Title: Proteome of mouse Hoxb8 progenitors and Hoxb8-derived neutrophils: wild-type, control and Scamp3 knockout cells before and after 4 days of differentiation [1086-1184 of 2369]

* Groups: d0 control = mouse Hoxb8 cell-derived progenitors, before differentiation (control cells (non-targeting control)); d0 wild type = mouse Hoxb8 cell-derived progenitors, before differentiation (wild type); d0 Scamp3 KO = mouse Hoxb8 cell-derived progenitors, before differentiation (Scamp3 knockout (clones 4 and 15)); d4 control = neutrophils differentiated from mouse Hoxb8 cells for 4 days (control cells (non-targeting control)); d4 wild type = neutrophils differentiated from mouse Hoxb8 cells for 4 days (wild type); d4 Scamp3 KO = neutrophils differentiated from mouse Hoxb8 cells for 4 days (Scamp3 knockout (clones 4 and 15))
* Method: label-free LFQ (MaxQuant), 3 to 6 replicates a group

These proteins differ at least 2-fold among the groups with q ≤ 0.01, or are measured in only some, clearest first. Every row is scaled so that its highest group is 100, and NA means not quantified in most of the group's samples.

Raf1 (RAF proto-oncogene serine/threonine-protein kinase): d0 control = 26, d0 wild type = 28, d0 Scamp3 KO = 25, d4 control = 100, d4 wild type = 44, d4 Scamp3 KO = 99; Hmgcl (Hydroxymethylglutaryl-CoA lyase, mitochondrial): d0 control = 33, d0 wild type = 35, d0 Scamp3 KO = 34, d4 control = 59, d4 wild type = 100, d4 Scamp3 KO = 74; Gtf2f1 (General transcription factor IIF subunit 1): d0 control = 100, d0 wild type = 64, d0 Scamp3 KO = 81, d4 control = 33, d4 wild type = 47, d4 Scamp3 KO = 27; Fbxo6 (F-box only protein 6): d0 control = NA, d0 wild type = 20, d0 Scamp3 KO = 32, d4 control = 89, d4 wild type = 100, d4 Scamp3 KO = 90; Naa10 (N-alpha-acetyltransferase 10): d0 control = 97, d0 wild type = 98, d0 Scamp3 KO = 100, d4 control = 33, d4 wild type = 46, d4 Scamp3 KO = 38; Ankfy1 (Rabankyrin-5): d0 control = 38, d0 wild type = 46, d0 Scamp3 KO = 46, d4 control = 100, d4 wild type = 93, d4 Scamp3 KO = 94; Pdcd6ip (Programmed cell death 6-interacting protein): d0 control = 38, d0 wild type = 51, d0 Scamp3 KO = 44, d4 control = 85, d4 wild type = 100, d4 Scamp3 KO = 85; Gtf2f2 (General transcription factor IIF subunit 2): d0 control = 100, d0 wild type = 74, d0 Scamp3 KO = 91, d4 control = 39, d4 wild type = 52, d4 Scamp3 KO = 31; Ass1 (Argininosuccinate synthase): d0 control = 75, d0 wild type = 100, d0 Scamp3 KO = 72, d4 control = 43, d4 wild type = 58, d4 Scamp3 KO = 32; Gatad2a (Transcriptional repressor p66 alpha): d0 control = 100, d0 wild type = 80, d0 Scamp3 KO = 84, d4 control = 36, d4 wild type = 48, d4 Scamp3 KO = 30; Rps23 (Small ribosomal subunit protein uS12): d0 control = 92, d0 wild type = 100, d0 Scamp3 KO = 80, d4 control = 36, d4 wild type = 32, d4 Scamp3 KO = 36; Tsc22d4 (TSC22 domain family protein 4): d0 control = 48, d0 wild type = 41, d0 Scamp3 KO = 39, d4 control = 100, d4 wild type = 87, d4 Scamp3 KO = 99; Pla2g15 (Lysosomal phospholipase A and acyltransferase): d0 control = 36, d0 wild type = 40, d0 Scamp3 KO = 32, d4 control = 60, d4 wild type = 100, d4 Scamp3 KO = 70; Hccs (Holocytochrome c-type synthase): d0 control = 80, d0 wild type = 88, d0 Scamp3 KO = 100, d4 control = 24, d4 wild type = 25, d4 Scamp3 KO = 63; Ipo7 (Importin-7): d0 control = 83, d0 wild type = 98, d0 Scamp3 KO = 100, d4 control = 39, d4 wild type = 48, d4 Scamp3 KO = 39; Akt2 (RAC-beta serine/threonine-protein kinase): d0 control = 29, d0 wild type = 39, d0 Scamp3 KO = 45, d4 control = 89, d4 wild type = 100, d4 Scamp3 KO = 98; Mpdu1 (Mannose-P-dolichol utilization defect 1 protein): d0 control = 23, d0 wild type = 42, d0 Scamp3 KO = 31, d4 control = NA, d4 wild type = 78, d4 Scamp3 KO = 100.
Slc25a13 (Electrogenic aspartate/glutamate antiporter SLC25A13, mitochondrial): d0 control = 28, d0 wild type = 34, d0 Scamp3 KO = 49, d4 control = 57, d4 wild type = 44, d4 Scamp3 KO = 100; Tcp1 (T-complex protein 1 subunit alpha): d0 control = 91, d0 wild type = 87, d0 Scamp3 KO = 100, d4 control = 47, d4 wild type = 46, d4 Scamp3 KO = 39; Pde12 (2',5'-phosphodiesterase 12): d0 control = 93, d0 wild type = 100, d0 Scamp3 KO = 85, d4 control = 27, d4 wild type = 36, d4 Scamp3 KO = 29; Ranbp1 (Ran-specific GTPase-activating protein): d0 control = 86, d0 wild type = 95, d0 Scamp3 KO = 100, d4 control = 52, d4 wild type = 67, d4 Scamp3 KO = 39; Gatad2b (Transcriptional repressor p66-beta): d0 control = 89, d0 wild type = 100, d0 Scamp3 KO = 80, d4 control = 23, d4 wild type = 36, d4 Scamp3 KO = 26; Osbpl9 (Oxysterol-binding protein-related protein 9): d0 control = 25, d0 wild type = 27, d0 Scamp3 KO = 31, d4 control = 87, d4 wild type = 72, d4 Scamp3 KO = 100; Rrp1 (Ribosomal RNA processing protein 1 homolog A): d0 control = 100, d0 wild type = 72, d0 Scamp3 KO = 83, d4 control = 24, d4 wild type = 20, d4 Scamp3 KO = 28; Optn (Optineurin): d0 control = 33, d0 wild type = 34, d0 Scamp3 KO = 38, d4 control = 87, d4 wild type = 100, d4 Scamp3 KO = 71; Eif2b2 (Translation initiation factor eIF2B subunit beta): d0 control = 100, d0 wild type = 89, d0 Scamp3 KO = 94, d4 control = 36, d4 wild type = 40, d4 Scamp3 KO = 40; Wdr77 (Methylosome protein WDR77): d0 control = 79, d0 wild type = 86, d0 Scamp3 KO = 100, d4 control = 36, d4 wild type = 49, d4 Scamp3 KO = 38; Htatip2 (Protein HTATIP2): d0 control = 40, d0 wild type = 37, d0 Scamp3 KO = 48, d4 control = 93, d4 wild type = 100, d4 Scamp3 KO = 91; Hmgb3 (High mobility group protein B3): d0 control = 100, d0 wild type = 99, d0 Scamp3 KO = 76, d4 control = 36, d4 wild type = 47, d4 Scamp3 KO = 30; Ndufab1 (Acyl carrier protein, mitochondrial): d0 control = 98, d0 wild type = 82, d0 Scamp3 KO = 100, d4 control = 51, d4 wild type = 34, d4 Scamp3 KO = 24; Ptbp3 (Polypyrimidine tract-binding protein 3): d0 control = 37, d0 wild type = 46, d0 Scamp3 KO = 46, d4 control = 100, d4 wild type = 86, d4 Scamp3 KO = 91; Asns (Asparagine synthetase [glutamine-hydrolyzing]): d0 control = 52, d0 wild type = 66, d0 Scamp3 KO = 100, d4 control = 45, d4 wild type = 41, d4 Scamp3 KO = 35; Kdm3b (Lysine-specific demethylase 3B): d0 control = 87, d0 wild type = 100, d0 Scamp3 KO = 93, d4 control = 31, d4 wild type = 39, d4 Scamp3 KO = 31; Fkbp15 (FK506-binding protein 15): d0 control = 36, d0 wild type = 42, d0 Scamp3 KO = 40, d4 control = 87, d4 wild type = 100, d4 Scamp3 KO = 79.
Clic1 (Chloride intracellular channel protein 1): d0 control = 52, d0 wild type = 40, d0 Scamp3 KO = 35, d4 control = 100, d4 wild type = 78, d4 Scamp3 KO = 67; Bax (Apoptosis regulator BAX): d0 control = 41, d0 wild type = 40, d0 Scamp3 KO = 35, d4 control = 61, d4 wild type = 68, d4 Scamp3 KO = 100; Hmox1 (Heme oxygenase 1): d0 control = NA, d0 wild type = NA, d0 Scamp3 KO = 10, d4 control = 100, d4 wild type = 50, d4 Scamp3 KO = 79; Memo1 (Protein MEMO1): d0 control = 100, d0 wild type = 83, d0 Scamp3 KO = 81, d4 control = 45, d4 wild type = 52, d4 Scamp3 KO = 40; Ptpn9 (Tyrosine-protein phosphatase non-receptor type 9): d0 control = 29, d0 wild type = 34, d0 Scamp3 KO = 32, d4 control = 71, d4 wild type = 100, d4 Scamp3 KO = 73; Fuca1 (Tissue alpha-L-fucosidase): d0 control = 16, d0 wild type = NA, d0 Scamp3 KO = NA, d4 control = 65, d4 wild type = 100, d4 Scamp3 KO = 35; Cetn3 (Centrin-3): d0 control = 100, d0 wild type = 82, d0 Scamp3 KO = 98, d4 control = NA, d4 wild type = 29, d4 Scamp3 KO = NA; Prkaa1 (5'-AMP-activated protein kinase catalytic subunit alpha-1): d0 control = 34, d0 wild type = 42, d0 Scamp3 KO = 42, d4 control = 84, d4 wild type = 100, d4 Scamp3 KO = 81; Rpia (Ribose-5-phosphate isomerase): d0 control = 30, d0 wild type = 34, d0 Scamp3 KO = 39, d4 control = 100, d4 wild type = 100, d4 Scamp3 KO = 73; Mmut (Methylmalonyl-CoA mutase, mitochondrial): d0 control = 100, d0 wild type = 66, d0 Scamp3 KO = 57, d4 control = 42, d4 wild type = 27, d4 Scamp3 KO = 41; Cct8 (T-complex protein 1 subunit theta): d0 control = 88, d0 wild type = 88, d0 Scamp3 KO = 100, d4 control = 42, d4 wild type = 46, d4 Scamp3 KO = 40; Jpt2 (Jupiter microtubule associated homolog 2): d0 control = 100, d0 wild type = 67, d0 Scamp3 KO = 64, d4 control = 34, d4 wild type = 37, d4 Scamp3 KO = 25; Esd (S-formylglutathione hydrolase): d0 control = 31, d0 wild type = 44, d0 Scamp3 KO = 42, d4 control = 84, d4 wild type = 100, d4 Scamp3 KO = 88; Mcm6 (DNA replication licensing factor MCM6): d0 control = 100, d0 wild type = 94, d0 Scamp3 KO = 95, d4 control = 58, d4 wild type = 36, d4 Scamp3 KO = 47; Cltc (Clathrin heavy chain 1): d0 control = 44, d0 wild type = 52, d0 Scamp3 KO = 46, d4 control = 100, d4 wild type = 99, d4 Scamp3 KO = 84; Cd44 (CD44 antigen): d0 control = 40, d0 wild type = 45, d0 Scamp3 KO = 41, d4 control = 72, d4 wild type = 82, d4 Scamp3 KO = 100; Cdc37 (Hsp90 co-chaperone Cdc37): d0 control = 97, d0 wild type = 97, d0 Scamp3 KO = 100, d4 control = 44, d4 wild type = 58, d4 Scamp3 KO = 43.
Mrpl49 (Large ribosomal subunit protein mL49): d0 control = 96, d0 wild type = 86, d0 Scamp3 KO = 100, d4 control = 41, d4 wild type = 37, d4 Scamp3 KO = 48; Sts (Steryl-sulfatase): d0 control = 34, d0 wild type = 38, d0 Scamp3 KO = 34, d4 control = 82, d4 wild type = 80, d4 Scamp3 KO = 100; Wdfy3 (WD repeat and FYVE domain-containing protein 3): d0 control = NA, d0 wild type = 20, d0 Scamp3 KO = 34, d4 control = 51, d4 wild type = 57, d4 Scamp3 KO = 100; Cct6a (T-complex protein 1 subunit zeta): d0 control = 88, d0 wild type = 94, d0 Scamp3 KO = 100, d4 control = 50, d4 wild type = 52, d4 Scamp3 KO = 43; Rraga/Rragb (Ras-related GTP-binding protein A): d0 control = 27, d0 wild type = 26, d0 Scamp3 KO = 29, d4 control = 80, d4 wild type = 74, d4 Scamp3 KO = 100; Ankrd44 (Serine/threonine-protein phosphatase 6 regulatory ankyrin repeat subunit B): d0 control = 57, d0 wild type = 51, d0 Scamp3 KO = 39, d4 control = 100, d4 wild type = 87, d4 Scamp3 KO = 77; Rpl19 (Large ribosomal subunit protein eL19): d0 control = 100, d0 wild type = 91, d0 Scamp3 KO = 79, d4 control = 37, d4 wild type = 47, d4 Scamp3 KO = 31; Cops7a (COP9 signalosome complex subunit 7a): d0 control = 72, d0 wild type = 100, d0 Scamp3 KO = 87, d4 control = NA, d4 wild type = 54, d4 Scamp3 KO = 34; Atp6ap2 (Renin receptor): d0 control = 44, d0 wild type = 35, d0 Scamp3 KO = 38, d4 control = 100, d4 wild type = 59, d4 Scamp3 KO = 81; Glipr1 (Glioma pathogenesis-related protein 1): d0 control = 30, d0 wild type = 32, d0 Scamp3 KO = 41, d4 control = 93, d4 wild type = 100, d4 Scamp3 KO = 84; Olfml2b (Olfactomedin-like protein 2B): d0 control = NA, d0 wild type = NA, d0 Scamp3 KO = NA, d4 control = 100, d4 wild type = 56, d4 Scamp3 KO = 27; Ckap5 (Cytoskeleton-associated protein 5): d0 control = 77, d0 wild type = 92, d0 Scamp3 KO = 100, d4 control = 41, d4 wild type = 58, d4 Scamp3 KO = 40; Septin11 (Septin-11): d0 control = 100, d0 wild type = 96, d0 Scamp3 KO = 86, d4 control = 57, d4 wild type = 51, d4 Scamp3 KO = 38; Odf2 (Outer dense fiber protein 2): d0 control = 44, d0 wild type = 37, d0 Scamp3 KO = 48, d4 control = 100, d4 wild type = 65, d4 Scamp3 KO = 94; Elp2 (Elongator complex protein 2): d0 control = 100, d0 wild type = 92, d0 Scamp3 KO = 92, d4 control = NA, d4 wild type = 30, d4 Scamp3 KO = 46; Strip1 (Striatin-interacting protein 1): d0 control = 42, d0 wild type = 43, d0 Scamp3 KO = 36, d4 control = 87, d4 wild type = 100, d4 Scamp3 KO = 73; Hnrnpdl (Heterogeneous nuclear ribonucleoprotein D-like): d0 control = 81, d0 wild type = 100, d0 Scamp3 KO = 92, d4 control = 32, d4 wild type = 38, d4 Scamp3 KO = 30.
Bcl2l13 (Bcl-2-like protein 13): d0 control = 34, d0 wild type = 39, d0 Scamp3 KO = 33, d4 control = 80, d4 wild type = 100, d4 Scamp3 KO = 89; Ndufv1 (NADH dehydrogenase [ubiquinone] flavoprotein 1, mitochondrial): d0 control = 81, d0 wild type = 46, d0 Scamp3 KO = 100, d4 control = 47, d4 wild type = 23, d4 Scamp3 KO = 66; Irf2bp1 (Interferon regulatory factor 2-binding protein 1): d0 control = 100, d0 wild type = 99, d0 Scamp3 KO = 88, d4 control = 31, d4 wild type = 33, d4 Scamp3 KO = 32; Cmtr1 (Cap-specific mRNA (nucleoside-2'-O-)-methyltransferase 1): d0 control = 38, d0 wild type = 32, d0 Scamp3 KO = 31, d4 control = 100, d4 wild type = 82, d4 Scamp3 KO = 59; H2-K1 (H-2 class I histocompatibility antigen, K-B alpha chain): d0 control = 100, d0 wild type = 89, d0 Scamp3 KO = 91, d4 control = 28, d4 wild type = 28, d4 Scamp3 KO = 44; Exoc4 (Exocyst complex component 4): d0 control = 38, d0 wild type = 43, d0 Scamp3 KO = 43, d4 control = 100, d4 wild type = 80, d4 Scamp3 KO = 92; Abcf2 (ATP-binding cassette sub-family F member 2): d0 control = 71, d0 wild type = 79, d0 Scamp3 KO = 100, d4 control = 34, d4 wild type = 31, d4 Scamp3 KO = 60; Vps45 (Vacuolar protein sorting-associated protein 45): d0 control = 36, d0 wild type = 41, d0 Scamp3 KO = 41, d4 control = 65, d4 wild type = 100, d4 Scamp3 KO = 60; Mcpt8 (Mast cell protease 8): d0 control = 17, d0 wild type = 100, d0 Scamp3 KO = 46, d4 control = NA, d4 wild type = NA, d4 Scamp3 KO = NA; Pi4ka (Phosphatidylinositol 4-kinase alpha): d0 control = 39, d0 wild type = 42, d0 Scamp3 KO = 47, d4 control = 76, d4 wild type = 69, d4 Scamp3 KO = 100; Zc3h15 (Zinc finger CCCH domain-containing protein 15): d0 control = 94, d0 wild type = 91, d0 Scamp3 KO = 100, d4 control = 46, d4 wild type = 50, d4 Scamp3 KO = 36; Vamp3 (Vesicle-associated membrane protein 3): d0 control = 49, d0 wild type = 43, d0 Scamp3 KO = 46, d4 control = 98, d4 wild type = 91, d4 Scamp3 KO = 100; Rpl34 (Large ribosomal subunit protein eL34): d0 control = 80, d0 wild type = 95, d0 Scamp3 KO = 100, d4 control = 37, d4 wild type = 43, d4 Scamp3 KO = 40; Rbm26 (RNA-binding protein 26): d0 control = 100, d0 wild type = 97, d0 Scamp3 KO = 91, d4 control = 44, d4 wild type = 47, d4 Scamp3 KO = 46; Cisd2 (CDGSH iron-sulfur domain-containing protein 2): d0 control = 52, d0 wild type = 36, d0 Scamp3 KO = 49, d4 control = 90, d4 wild type = 59, d4 Scamp3 KO = 100; Eif3k (Eukaryotic translation initiation factor 3 subunit K): d0 control = 82, d0 wild type = 100, d0 Scamp3 KO = 83, d4 control = 27, d4 wild type = 31, d4 Scamp3 KO = 25; Rbbp4 (Histone-binding protein RBBP4): d0 control = 95, d0 wild type = 100, d0 Scamp3 KO = 95, d4 control = 53, d4 wild type = 61, d4 Scamp3 KO = 35.
Ogdh (2-oxoglutarate dehydrogenase complex component E1): d0 control = 40, d0 wild type = 58, d0 Scamp3 KO = 56, d4 control = 71, d4 wild type = 76, d4 Scamp3 KO = 100; Sart1 (U4/U6.U5 tri-snRNP-associated protein 1): d0 control = 100, d0 wild type = 93, d0 Scamp3 KO = 88, d4 control = 43, d4 wild type = 56, d4 Scamp3 KO = 46; Urod (Uroporphyrinogen decarboxylase): d0 control = 100, d0 wild type = 98, d0 Scamp3 KO = 99, d4 control = 42, d4 wild type = 45, d4 Scamp3 KO = 35; Sec23b (Protein transport protein Sec23B): d0 control = 77, d0 wild type = 84, d0 Scamp3 KO = 100, d4 control = 54, d4 wild type = 59, d4 Scamp3 KO = 41; Exoc1 (Exocyst complex component 1): d0 control = 36, d0 wild type = 42, d0 Scamp3 KO = 45, d4 control = 78, d4 wild type = 100, d4 Scamp3 KO = 93; Tmsb4x (Thymosin beta-4): d0 control = 20, d0 wild type = 52, d0 Scamp3 KO = 36, d4 control = 69, d4 wild type = 100, d4 Scamp3 KO = 79; Ifitm3 (Interferon-induced transmembrane protein 3): d0 control = 35, d0 wild type = 40, d0 Scamp3 KO = 40, d4 control = 66, d4 wild type = 100, d4 Scamp3 KO = 77; Rae1 (mRNA export factor): d0 control = 88, d0 wild type = 100, d0 Scamp3 KO = 84, d4 control = 43, d4 wild type = 49, d4 Scamp3 KO = 41; Washc4 (WASH complex subunit 4): d0 control = 47, d0 wild type = 47, d0 Scamp3 KO = 51, d4 control = 92, d4 wild type = 100, d4 Scamp3 KO = 93; Sumf2 (Inactive C-alpha-formylglycine-generating enzyme 2): d0 control = 100, d0 wild type = 75, d0 Scamp3 KO = 60, d4 control = NA, d4 wild type = 25, d4 Scamp3 KO = 34; Arl1 (ADP-ribosylation factor-like protein 1): d0 control = 30, d0 wild type = 38, d0 Scamp3 KO = 38, d4 control = 100, d4 wild type = 59, d4 Scamp3 KO = 86; Imp3 (U3 small nucleolar ribonucleoprotein protein IMP3): d0 control = 94, d0 wild type = 96, d0 Scamp3 KO = 100, d4 control = 24, d4 wild type = NA, d4 Scamp3 KO = NA; Mcm5 (DNA replication licensing factor MCM5): d0 control = 100, d0 wild type = 84, d0 Scamp3 KO = 83, d4 control = 73, d4 wild type = 33, d4 Scamp3 KO = 60; Dock2 (Dedicator of cytokinesis protein 2): d0 control = 45, d0 wild type = 48, d0 Scamp3 KO = 45, d4 control = 98, d4 wild type = 75, d4 Scamp3 KO = 100.